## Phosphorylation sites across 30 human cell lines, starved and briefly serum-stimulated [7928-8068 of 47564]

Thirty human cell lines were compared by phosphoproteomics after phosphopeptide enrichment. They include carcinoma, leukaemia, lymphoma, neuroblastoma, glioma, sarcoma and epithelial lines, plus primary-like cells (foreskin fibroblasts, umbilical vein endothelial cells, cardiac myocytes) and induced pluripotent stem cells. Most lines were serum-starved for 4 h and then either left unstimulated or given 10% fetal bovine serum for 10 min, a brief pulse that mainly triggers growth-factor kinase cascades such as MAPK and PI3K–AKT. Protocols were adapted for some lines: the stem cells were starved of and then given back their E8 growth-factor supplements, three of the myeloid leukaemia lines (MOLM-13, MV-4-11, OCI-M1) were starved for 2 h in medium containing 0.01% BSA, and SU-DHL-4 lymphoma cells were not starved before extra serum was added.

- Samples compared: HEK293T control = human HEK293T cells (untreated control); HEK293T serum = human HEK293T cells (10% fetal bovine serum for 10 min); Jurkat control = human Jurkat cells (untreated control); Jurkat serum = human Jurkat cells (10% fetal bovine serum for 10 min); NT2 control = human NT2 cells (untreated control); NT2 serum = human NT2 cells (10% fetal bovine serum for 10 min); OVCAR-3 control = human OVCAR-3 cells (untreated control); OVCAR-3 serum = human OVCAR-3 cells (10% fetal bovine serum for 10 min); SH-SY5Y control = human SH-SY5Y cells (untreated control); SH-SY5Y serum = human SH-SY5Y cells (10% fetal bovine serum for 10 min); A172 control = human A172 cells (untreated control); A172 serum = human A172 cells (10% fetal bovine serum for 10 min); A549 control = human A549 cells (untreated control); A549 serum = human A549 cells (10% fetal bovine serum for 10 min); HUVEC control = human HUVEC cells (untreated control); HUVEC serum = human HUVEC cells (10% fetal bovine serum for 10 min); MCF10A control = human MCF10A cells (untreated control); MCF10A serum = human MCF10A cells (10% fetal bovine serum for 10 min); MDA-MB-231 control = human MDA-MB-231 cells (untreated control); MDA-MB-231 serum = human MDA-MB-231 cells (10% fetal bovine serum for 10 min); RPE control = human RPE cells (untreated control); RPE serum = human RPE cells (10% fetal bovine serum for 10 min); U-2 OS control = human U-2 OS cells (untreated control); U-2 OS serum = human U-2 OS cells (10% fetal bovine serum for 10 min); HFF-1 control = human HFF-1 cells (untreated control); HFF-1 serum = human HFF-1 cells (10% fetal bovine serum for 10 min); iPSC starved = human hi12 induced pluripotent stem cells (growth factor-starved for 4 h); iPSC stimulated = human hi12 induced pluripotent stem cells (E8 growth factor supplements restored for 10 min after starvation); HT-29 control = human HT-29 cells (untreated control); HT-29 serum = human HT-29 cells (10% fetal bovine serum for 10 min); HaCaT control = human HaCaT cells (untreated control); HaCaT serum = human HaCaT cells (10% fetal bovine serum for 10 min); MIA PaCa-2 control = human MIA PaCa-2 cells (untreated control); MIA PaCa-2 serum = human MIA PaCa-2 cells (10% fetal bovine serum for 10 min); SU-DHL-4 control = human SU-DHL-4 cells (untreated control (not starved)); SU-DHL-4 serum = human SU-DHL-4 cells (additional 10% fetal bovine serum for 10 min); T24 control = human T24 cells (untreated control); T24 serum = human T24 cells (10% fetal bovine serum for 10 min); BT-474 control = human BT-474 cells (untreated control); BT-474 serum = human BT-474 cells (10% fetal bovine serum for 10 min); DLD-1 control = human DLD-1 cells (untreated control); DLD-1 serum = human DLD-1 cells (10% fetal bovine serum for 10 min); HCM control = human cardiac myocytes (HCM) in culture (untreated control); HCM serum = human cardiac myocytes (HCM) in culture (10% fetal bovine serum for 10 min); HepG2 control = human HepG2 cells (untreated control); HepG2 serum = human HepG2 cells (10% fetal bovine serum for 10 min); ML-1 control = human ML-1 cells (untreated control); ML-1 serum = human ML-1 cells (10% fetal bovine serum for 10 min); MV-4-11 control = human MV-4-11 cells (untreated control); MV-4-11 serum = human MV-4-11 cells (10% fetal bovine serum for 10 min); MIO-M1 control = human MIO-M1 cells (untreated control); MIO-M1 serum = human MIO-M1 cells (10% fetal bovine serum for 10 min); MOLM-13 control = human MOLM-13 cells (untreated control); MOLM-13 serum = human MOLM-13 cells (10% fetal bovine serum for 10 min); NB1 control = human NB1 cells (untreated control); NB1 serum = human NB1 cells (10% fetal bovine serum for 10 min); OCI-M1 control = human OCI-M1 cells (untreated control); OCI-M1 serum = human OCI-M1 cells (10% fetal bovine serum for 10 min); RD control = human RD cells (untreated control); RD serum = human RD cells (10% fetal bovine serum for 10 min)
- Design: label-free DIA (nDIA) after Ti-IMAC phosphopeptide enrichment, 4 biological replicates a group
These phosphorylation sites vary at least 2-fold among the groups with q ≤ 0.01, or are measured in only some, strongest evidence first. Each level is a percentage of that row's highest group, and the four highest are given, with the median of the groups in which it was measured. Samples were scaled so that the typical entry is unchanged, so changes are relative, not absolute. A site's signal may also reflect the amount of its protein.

gene	residue	accession	levels
SLC2A1	T478	P11166	HepG2 serum (100), HepG2 control (96), DLD-1 serum (25), DLD-1 control (23), median of 46 (3)
TULP4	S1343	Q9NRJ4	HCM serum (100), NB1 serum (80), HepG2 serum (66), HCM control (64), median of 56 (14)
TNKS1BP1	S1158	Q9C0C2	HFF-1 control (100), HaCaT control (98), MCF10A control (83), HCM control (71), median of 60 (20)
TPX2	T147	Q9ULW0	OCI-M1 control (100), MIO-M1 control (81), MIO-M1 serum (75), OCI-M1 serum (67), median of 56 (20)
SYNPO	S520	Q8N3V7	U-2 OS control (100), ML-1 serum (90), ML-1 control (75), HUVEC serum (70), median of 30 (5)
FAM117A	S213	Q9C073	OCI-M1 control (100), OCI-M1 serum (95), NT2 serum (50), iPSC stimulated (42), median of 58 (12)
ATN1	S896	P54259	SH-SY5Y control (100), SH-SY5Y serum (95), HFF-1 control (89), NB1 control (88), median of 58 (24)
PDLIM4	S165	P50479	HUVEC control (100), HUVEC serum (88), HFF-1 control (82), HFF-1 serum (66), median of 30 (11)
KRT18	S319	P05783	HT-29 serum (100), HT-29 control (91), ML-1 control (85), ML-1 serum (82), median of 32 (17)
NDRG2	S338	Q9UN36	HepG2 control (100), HepG2 serum (91), HaCaT control (51), HEK293T serum (49), median of 48 (15)
TCOF1	S967	Q13428	HUVEC serum (100), MCF10A control (59), MCF10A serum (34), HaCaT control (29), median of 50 (12)
FBXW5	S284	Q969U6	A172 serum (100), A172 control (71), DLD-1 serum (48), RPE serum (43), median of 56 (16)
BCORL1	S1033	Q5H9F3	MIA PaCa-2 serum (100), SU-DHL-4 serum (63), OVCAR-3 serum (59), MDA-MB-231 serum (52), median of 52 (18)
TTF1	S41	Q15361	Jurkat control (100), Jurkat serum (90), SU-DHL-4 control (46), BT-474 serum (40), median of 48 (12)
OSBPL3	S372	Q9H4L5	MDA-MB-231 serum (100), T24 serum (98), MDA-MB-231 control (97), T24 control (88), median of 58 (32)
RYK	T288	P34925	HFF-1 control (100), HFF-1 serum (72), MIO-M1 control (60), MIO-M1 serum (53), median of 40 (8)
XRCC6	S37	P12956	MOLM-13 serum (100), MOLM-13 control (86), OCI-M1 control (26), OCI-M1 serum (25), median of 16 (9)
RPL30	S13	P62888	Jurkat control (100), SU-DHL-4 control (95), HEK293T control (77), SU-DHL-4 serum (67), median of 40 (15)
PPP1R15A	S143	O75807	MDA-MB-231 control (100), MDA-MB-231 serum (94), DLD-1 serum (68), A549 serum (59), median of 42 (9)
ATXN1L	S615	P0C7T5	U-2 OS serum (100), HCM serum (73), HepG2 serum (69), HT-29 serum (66), median of 54 (20)
ZNF106	S1205	Q9H2Y7	Jurkat control (100), Jurkat serum (75), iPSC stimulated (58), SU-DHL-4 serum (48), median of 40 (8)
AFDN	T1211	P55196	HepG2 serum (100), MCF10A serum (72), MCF10A control (66), U-2 OS serum (61), median of 26 (24)
ACIN1	S386	Q9UKV3	SH-SY5Y control (100), NT2 control (93), SU-DHL-4 serum (91), HEK293T control (85), median of 50 (24)
SP110	S256	Q9HB58	Jurkat serum (100), Jurkat control (83), MIA PaCa-2 control (62), MIA PaCa-2 serum (60), median of 58 (11)
SF3A3	S295	Q12874	SU-DHL-4 control (100), SU-DHL-4 serum (85), HUVEC control (80), MIA PaCa-2 serum (69), median of 46 (11)
KIF2A	S100	O00139	HFF-1 control (100), HCM control (92), HCM serum (73), T24 control (69), median of 50 (22)
ARHGAP32	S594	A7KAX9	DLD-1 serum (100), MIO-M1 serum (92), BT-474 control (84), DLD-1 control (59), median of 16 (17)
NAV3	S1730	Q8IVL0	MV-4-11 serum (100), MV-4-11 control (99), HFF-1 control (68), RD serum (55), median of 24 (21)
NBEAL2	T1867	Q6ZNJ1	OCI-M1 serum (100), OCI-M1 control (77), MCF10A serum (74), BT-474 serum (69), median of 42 (27)
MBD1	S518	Q9UIS9	MOLM-13 control (100), MOLM-13 serum (97), OCI-M1 serum (86), OCI-M1 control (84), median of 38 (37)
IRS2	S1237	Q9Y4H2	ML-1 control (100), ML-1 serum (100), RPE control (85), NB1 control (83), median of 38 (29)
MYO9B	S1356	Q13459	HFF-1 control (100), HT-29 serum (73), MV-4-11 serum (71), SH-SY5Y serum (61), median of 52 (13)
SUGT1	S331	Q9Y2Z0	MDA-MB-231 serum (100), iPSC starved (95), iPSC stimulated (86), MDA-MB-231 control (72), median of 54 (13)
PBRM1	S498	Q86U86	A172 serum (100), MV-4-11 control (80), SH-SY5Y serum (80), MV-4-11 serum (79), median of 54 (27)
CCNO	S81	P22674	MDA-MB-231 serum (100), HaCaT control (93), MDA-MB-231 control (86), HaCaT serum (83), median of 42 (17)
MISP	S78	Q8IVT2	DLD-1 serum (100), A549 serum (89), A549 control (44), OVCAR-3 serum (38), median of 22 (14)
KMT2C	T3977	Q8NEZ4	SU-DHL-4 control (100), SU-DHL-4 serum (85), BT-474 serum (57), BT-474 control (49), median of 34 (21)
FOXP4	S291	Q8IVH2	HepG2 serum (100), U-2 OS serum (96), MOLM-13 control (94), MV-4-11 control (91), median of 46 (32)
HMGA1	S9	P17096	SU-DHL-4 control (100), SU-DHL-4 serum (84), T24 control (41), NT2 control (37), median of 28 (9)
MIS18BP1	S541	Q6P0N0	MOLM-13 control (100), SU-DHL-4 control (90), SU-DHL-4 serum (85), MOLM-13 serum (83), median of 56 (7)
EVL	S331	Q9UI08	Jurkat control (100), SU-DHL-4 control (90), Jurkat serum (85), SU-DHL-4 serum (79), median of 50 (6)
CD99	T181	P14209	MIO-M1 serum (100), ML-1 control (76), HFF-1 control (65), MIO-M1 control (56), median of 20 (7)
ANKRD12	S1372	Q6UB98	BT-474 control (100), BT-474 serum (93), SU-DHL-4 control (65), MV-4-11 serum (63), median of 50 (25)
C6orf132	S275	Q5T0Z8	OVCAR-3 serum (100), HaCaT control (92), HaCaT serum (81), BT-474 serum (71), median of 22 (23)
CCAR2	S678	Q8N163	MOLM-13 control (100), MOLM-13 serum (100), Jurkat serum (79), MV-4-11 serum (57), median of 56 (7)
ZNF317	S5	Q96PQ6	MV-4-11 serum (100), MV-4-11 control (85), OCI-M1 serum (84), OCI-M1 control (77), median of 56 (23)
BOK	S8	Q9UMX3	HepG2 control (100), RPE serum (100), HUVEC control (78), HUVEC serum (78), median of 40 (18)
RECQL4	S101	O94761	MV-4-11 control (100), MV-4-11 serum (84), U-2 OS serum (76), DLD-1 serum (72), median of 42 (12)
MAP4K4	S602	O95819	HCM serum (100), SH-SY5Y serum (56), HCM control (47), A172 serum (38), median of 52 (9)
APC	T2308	P25054	U-2 OS serum (100), MIO-M1 control (82), HaCaT serum (71), MIO-M1 serum (71), median of 54 (34)
EPN2	S327	O95208	OVCAR-3 control (100), MCF10A serum (99), HUVEC control (87), OVCAR-3 serum (76), median of 52 (16)
HNRNPM	S204	P52272	SU-DHL-4 control (100), HepG2 control (82), HepG2 serum (81), SU-DHL-4 serum (70), median of 24 (12)
HNRNPL	S298	P14866	iPSC starved (100), iPSC stimulated (96), OCI-M1 control (87), Jurkat serum (84), median of 56 (28)
WASL	Y256	O00401	HFF-1 control (100), HFF-1 serum (84), HCM control (59), ML-1 serum (57), median of 54 (19)
CRYBG3	S457	Q68DQ2	NB1 serum (100), NB1 control (88), HCM serum (35), T24 serum (26), median of 58 (9)
FBXO28	S235	Q9NVF7	OCI-M1 control (100), OCI-M1 serum (74), MOLM-13 serum (55), MDA-MB-231 serum (53), median of 46 (26)
WIPF1	S350	O43516	MOLM-13 control (100), MOLM-13 serum (95), MV-4-11 serum (92), OCI-M1 serum (69), median of 38 (12)
MYBL2	T505	P10244	NB1 control (100), SH-SY5Y control (64), HEK293T control (62), NT2 control (61), median of 46 (17)
IRF2BP2	S240	Q7Z5L9	ML-1 serum (100), HCM serum (99), MIO-M1 serum (95), HepG2 serum (87), median of 60 (28)
SYNPO	S758	Q8N3V7	U-2 OS serum (100), U-2 OS control (100), ML-1 serum (91), HUVEC control (89), median of 24 (11)
PRKCI	S19	P41743	HT-29 serum (100), HT-29 control (93), NT2 control (78), NT2 serum (70), median of 58 (14)
PLEKHA7	S907	Q6IQ23	HaCaT control (100), HaCaT serum (97), HT-29 serum (92), HT-29 control (83), median of 44 (15)
SREK1IP1	T146	Q8N9Q2	T24 control (100), SU-DHL-4 control (83), SU-DHL-4 serum (82), HaCaT control (78), median of 58 (27)
ANKRD26	S489	Q9UPS8	MDA-MB-231 serum (100), MDA-MB-231 control (89), A172 serum (83), A172 control (79), median of 50 (18)
SNX17	S437 and/or S440	Q15036	HFF-1 serum (100), HCM serum (86), HCM control (75), U-2 OS serum (55), median of 46 (13)
PACS1	S355	Q6VY07	RPE control (100), RPE serum (76), A172 serum (40), HUVEC serum (35), median of 44 (4)
VCL	T442	P18206	MIO-M1 serum (100), HUVEC control (97), HCM control (96), HFF-1 control (94), median of 42 (32)
BRCA1	S1473	P38398	Jurkat control (100), Jurkat serum (85), SU-DHL-4 serum (71), U-2 OS serum (66), median of 48 (26)
TACC3	S317	Q9Y6A5	Jurkat control (100), Jurkat serum (93), iPSC starved (76), iPSC stimulated (76), median of 60 (21)
TGS1	S578	Q96RS0	Jurkat serum (100), NT2 serum (94), OCI-M1 control (86), Jurkat control (83), median of 44 (23)
PHLPP1	S118	O60346	A549 control (100), A549 serum (78), HepG2 serum (73), HepG2 control (61), median of 58 (13)
DEF8	S501	Q6ZN54	ML-1 serum (100), MDA-MB-231 serum (97), RPE serum (82), HFF-1 control (76), median of 54 (7)
TJP2	S1159	Q9UDY2	HUVEC serum (100), iPSC stimulated (94), A172 serum (75), MCF10A serum (74), median of 56 (11)
PRKCD	T507	Q05655	MV-4-11 control (100), MV-4-11 serum (90), SU-DHL-4 control (69), SU-DHL-4 serum (64), median of 42 (21)
HUWE1	S1368	Q7Z6Z7	OVCAR-3 serum (100), HaCaT serum (72), U-2 OS serum (53), OVCAR-3 control (46), median of 48 (13)
DDX3X	S82	O00571	ML-1 control (100), ML-1 serum (83), HCM control (67), HCM serum (63), median of 48 (14)
MAP3K7	S417	O43318	HT-29 serum (100), MCF10A control (83), HT-29 control (77), MCF10A serum (77), median of 36 (13)
OSBPL1A	S499	Q9BXW6	MOLM-13 control (100), MOLM-13 serum (90), MIA PaCa-2 serum (80), MIA PaCa-2 control (72), median of 48 (10)
LCP1	Y124	P13796	MOLM-13 control (100), MOLM-13 serum (99), MV-4-11 serum (77), MV-4-11 control (74), median of 34 (7)
ARL2	S45	P36404	A172 serum (100), A172 control (83), HUVEC serum (82), HUVEC control (74), median of 60 (20)
ZNF219	T257	Q9P2Y4	iPSC stimulated (100), NB1 serum (63), iPSC starved (58), HepG2 serum (57), median of 22 (14)
GTSE1	S611	Q9NYZ3	Jurkat serum (100), Jurkat control (99), iPSC starved (51), iPSC stimulated (51), median of 56 (11)
BRAF	T753	P15056	BT-474 serum (100), MIO-M1 serum (79), HFF-1 serum (69), MCF10A serum (68), median of 38 (19)
ZC3HAV1L	S257	Q96H79	SH-SY5Y serum (100), SH-SY5Y control (76), Jurkat serum (73), RD serum (70), median of 36 (21)
PRKACB	S54	P22694	HCM serum (100), MIO-M1 serum (99), HCM control (94), RD serum (77), median of 34 (28)
PTPN13	S890	Q12923	HFF-1 serum (100), ML-1 serum (91), HFF-1 control (68), ML-1 control (66), median of 44 (16)
THAP7	S210	Q9BT49	OCI-M1 serum (100), OCI-M1 control (99), HEK293T serum (81), HEK293T control (74), median of 54 (31)
MAP4K5	S433	Q9Y4K4	T24 control (100), ML-1 serum (68), MDA-MB-231 serum (60), ML-1 control (51), median of 22 (16)
CEP350	S2341	Q5VT06	NB1 control (100), HEK293T control (100), HaCaT control (97), SH-SY5Y control (82), median of 58 (27)
ADD3	S402	Q9UEY8	HCM serum (100), HFF-1 serum (88), DLD-1 serum (69), HCM control (49), median of 58 (12)
BLM	S464	P54132	MOLM-13 control (100), MOLM-13 serum (96), MV-4-11 serum (71), Jurkat serum (71), median of 38 (13)
MYBL2	S629	P10244	HEK293T serum (100), SH-SY5Y serum (69), iPSC stimulated (67), HEK293T control (66), median of 38 (16)
TNKS1BP1	T239	Q9C0C2	HaCaT control (100), HT-29 control (70), HT-29 serum (65), HaCaT serum (61), median of 40 (10)
PPM1G	S325	O15355	NT2 serum (100), NT2 control (96), SH-SY5Y serum (83), SH-SY5Y control (75), median of 32 (45)
SCAF1	S239	Q9H7N4	U-2 OS serum (100), iPSC stimulated (71), U-2 OS control (65), A172 serum (61), median of 58 (21)
KIAA1671	S1363	Q9BY89	HaCaT control (100), HaCaT serum (75), OVCAR-3 control (35), T24 control (33), median of 22 (18)
CLASP1	S797	Q7Z460	U-2 OS control (100), A172 control (90), DLD-1 control (84), NB1 control (68), median of 58 (29)
TK1	S231	P04183	OVCAR-3 control (100), OVCAR-3 serum (79), U-2 OS control (50), HaCaT control (44), median of 60 (15)
TMC8	S722	Q8IU68	MV-4-11 serum (100), MV-4-11 control (95), SU-DHL-4 control (63), MOLM-13 serum (56), median of 14 (8)
C2CD5	T314	Q86YS7	NT2 serum (100), NT2 control (100), NB1 serum (67), NB1 control (60), median of 56 (15)
TECR	S58	Q9NZ01	MIA PaCa-2 serum (100), SU-DHL-4 control (89), MIA PaCa-2 control (74), HEK293T control (66), median of 38 (17)
NHSL3	S342	Q9P206	HT-29 serum (100), HaCaT control (80), HT-29 control (75), RPE control (65), median of 52 (18)
RBBP8NL	S196	Q8NC74	HT-29 serum (100), HT-29 control (98), BT-474 control (88), BT-474 serum (88), median of 14 (30)
IRS2	T520	Q9Y4H2	HFF-1 control (100), HT-29 control (83), ML-1 control (82), OVCAR-3 control (72), median of 56 (16)
MAP7D1	S496	Q3KQU3	MIO-M1 serum (100), HCM serum (67), T24 control (50), OCI-M1 serum (48), median of 60 (9)
CRTC3	S329	Q6UUV7	HFF-1 control (100), HFF-1 serum (52), HCM control (36), HUVEC control (34), median of 60 (13)
SRP14	Y27	P37108	HT-29 serum (100), HT-29 control (76), MOLM-13 serum (59), MOLM-13 control (52), median of 60 (8)
RBM12B	S874	Q8IXT5	OCI-M1 serum (100), OCI-M1 control (82), MOLM-13 serum (67), MOLM-13 control (48), median of 52 (6)
SKP2	S64	Q13309	iPSC stimulated (100), RD serum (90), Jurkat serum (86), SH-SY5Y serum (77), median of 60 (20)
RPL17	S5	P18621	MOLM-13 control (100), MOLM-13 serum (92), HepG2 serum (58), OCI-M1 control (56), median of 40 (6)
SLC25A1	S156	P53007	HepG2 serum (100), HepG2 control (92), HT-29 control (43), HT-29 serum (41), median of 50 (15)
CFAP97	S497	Q9P2B7	HT-29 control (100), RPE control (88), HepG2 control (71), DLD-1 control (65), median of 46 (13)
QSER1	S586	Q2KHR3	NT2 serum (100), iPSC stimulated (53), HEK293T serum (51), NT2 control (48), median of 44 (12)
PWWP3A	S540	Q2TAK8	RD control (100), MV-4-11 serum (99), MV-4-11 control (98), MOLM-13 control (93), median of 56 (32)
INTS1	S1395	Q8N201	SU-DHL-4 control (100), SU-DHL-4 serum (89), Jurkat serum (51), MV-4-11 serum (50), median of 60 (13)
VPS13B	S414	Q7Z7G8	MOLM-13 control (100), MOLM-13 serum (99), A549 control (65), OCI-M1 control (64), median of 48 (17)
MIS18BP1	T218	Q6P0N0	iPSC stimulated (100), iPSC starved (67), MDA-MB-231 serum (61), MOLM-13 serum (56), median of 28 (24)
PPP2R5D	S89	Q14738	T24 control (100), T24 serum (98), SH-SY5Y control (49), HEK293T control (40), median of 54 (13)
STAP2	S289	Q9UGK3	HaCaT serum (100), HaCaT control (92), HT-29 serum (43), MCF10A control (27), median of 34 (6)
SPTBN1	S1557	Q01082	HFF-1 control (100), HFF-1 serum (91), HCM serum (86), HCM control (80), median of 44 (16)
TNIP2	S186	Q8NFZ5	SU-DHL-4 serum (100), SU-DHL-4 control (92), A172 serum (69), A172 control (66), median of 58 (22)
SMIM1	S27	B2RUZ4	OCI-M1 control (100), HepG2 control (29), HepG2 serum (22), OCI-M1 serum (17), median of 30 (2)
PARP10	S1022	Q53GL7	MIO-M1 serum (100), HCM serum (93), OCI-M1 serum (93), A172 serum (84), median of 34 (29)
TPX2	T72	Q9ULW0	T24 control (100), MIO-M1 control (60), MDA-MB-231 serum (51), MIO-M1 serum (50), median of 58 (20)
MAP1B	S1378	P46821	A172 serum (100), A172 control (100), HUVEC serum (89), NB1 serum (87), median of 42 (29)
TASOR2	S675	Q5VWN6	HFF-1 serum (100), U-2 OS serum (67), DLD-1 serum (64), MIA PaCa-2 serum (59), median of 60 (10)
SNX29	S330	Q8TEQ0	HFF-1 control (100), HFF-1 serum (79), HUVEC serum (31), HUVEC control (31), median of 58 (6)
ARFGEF2	S214	Q9Y6D5	MDA-MB-231 control (100), HUVEC control (67), HCM control (62), MDA-MB-231 serum (54), median of 48 (12)
CEP170B	S721	Q9Y4F5	HaCaT control (100), HaCaT serum (96), OVCAR-3 serum (86), HEK293T control (76), median of 46 (19)
SGMS2	Y59	Q8NHU3	HFF-1 control (100), HFF-1 serum (66), HCM serum (41), HCM control (39), median of 24 (2)
TRIM21	S266	P19474	HUVEC control (100), HUVEC serum (94), MDA-MB-231 serum (60), OCI-M1 serum (59), median of 54 (25)
CREB3L2	S234	Q70SY1	MIO-M1 control (100), HepG2 serum (78), HepG2 control (77), ML-1 control (58), median of 40 (16)
FASN	S725	P49327	HepG2 serum (100), HepG2 control (94), NB1 serum (64), A172 serum (62), median of 56 (22)
KMT2B	S493	Q9UMN6	A549 control (100), A549 serum (84), HT-29 control (78), NT2 control (75), median of 42 (50)
DSP	S53	P15924	HaCaT control (100), HaCaT serum (89), MCF10A control (77), MCF10A serum (58), median of 20 (3)
JDP2	T148	Q8WYK2	HFF-1 control (100), HFF-1 serum (91), U-2 OS control (58), U-2 OS serum (58), median of 38 (20)
SLMAP	S148	Q14BN4	HCM serum (100), MCF10A serum (89), HFF-1 serum (64), RPE serum (59), median of 60 (12)
ARHGEF28	S1538	Q8N1W1	RPE serum (100), MDA-MB-231 serum (92), HUVEC serum (82), HT-29 control (71), median of 46 (17)
SF1	S80	Q15637	U-2 OS serum (100), Jurkat serum (68), iPSC stimulated (61), NT2 serum (59), median of 60 (14)
WDR70	S638	Q9NW82	MIA PaCa-2 serum (100), MIA PaCa-2 control (97), Jurkat serum (91), Jurkat control (78), median of 58 (12)
RANGAP1	S428	P46060	iPSC stimulated (100), Jurkat serum (98), U-2 OS serum (68), MOLM-13 control (65), median of 44 (26)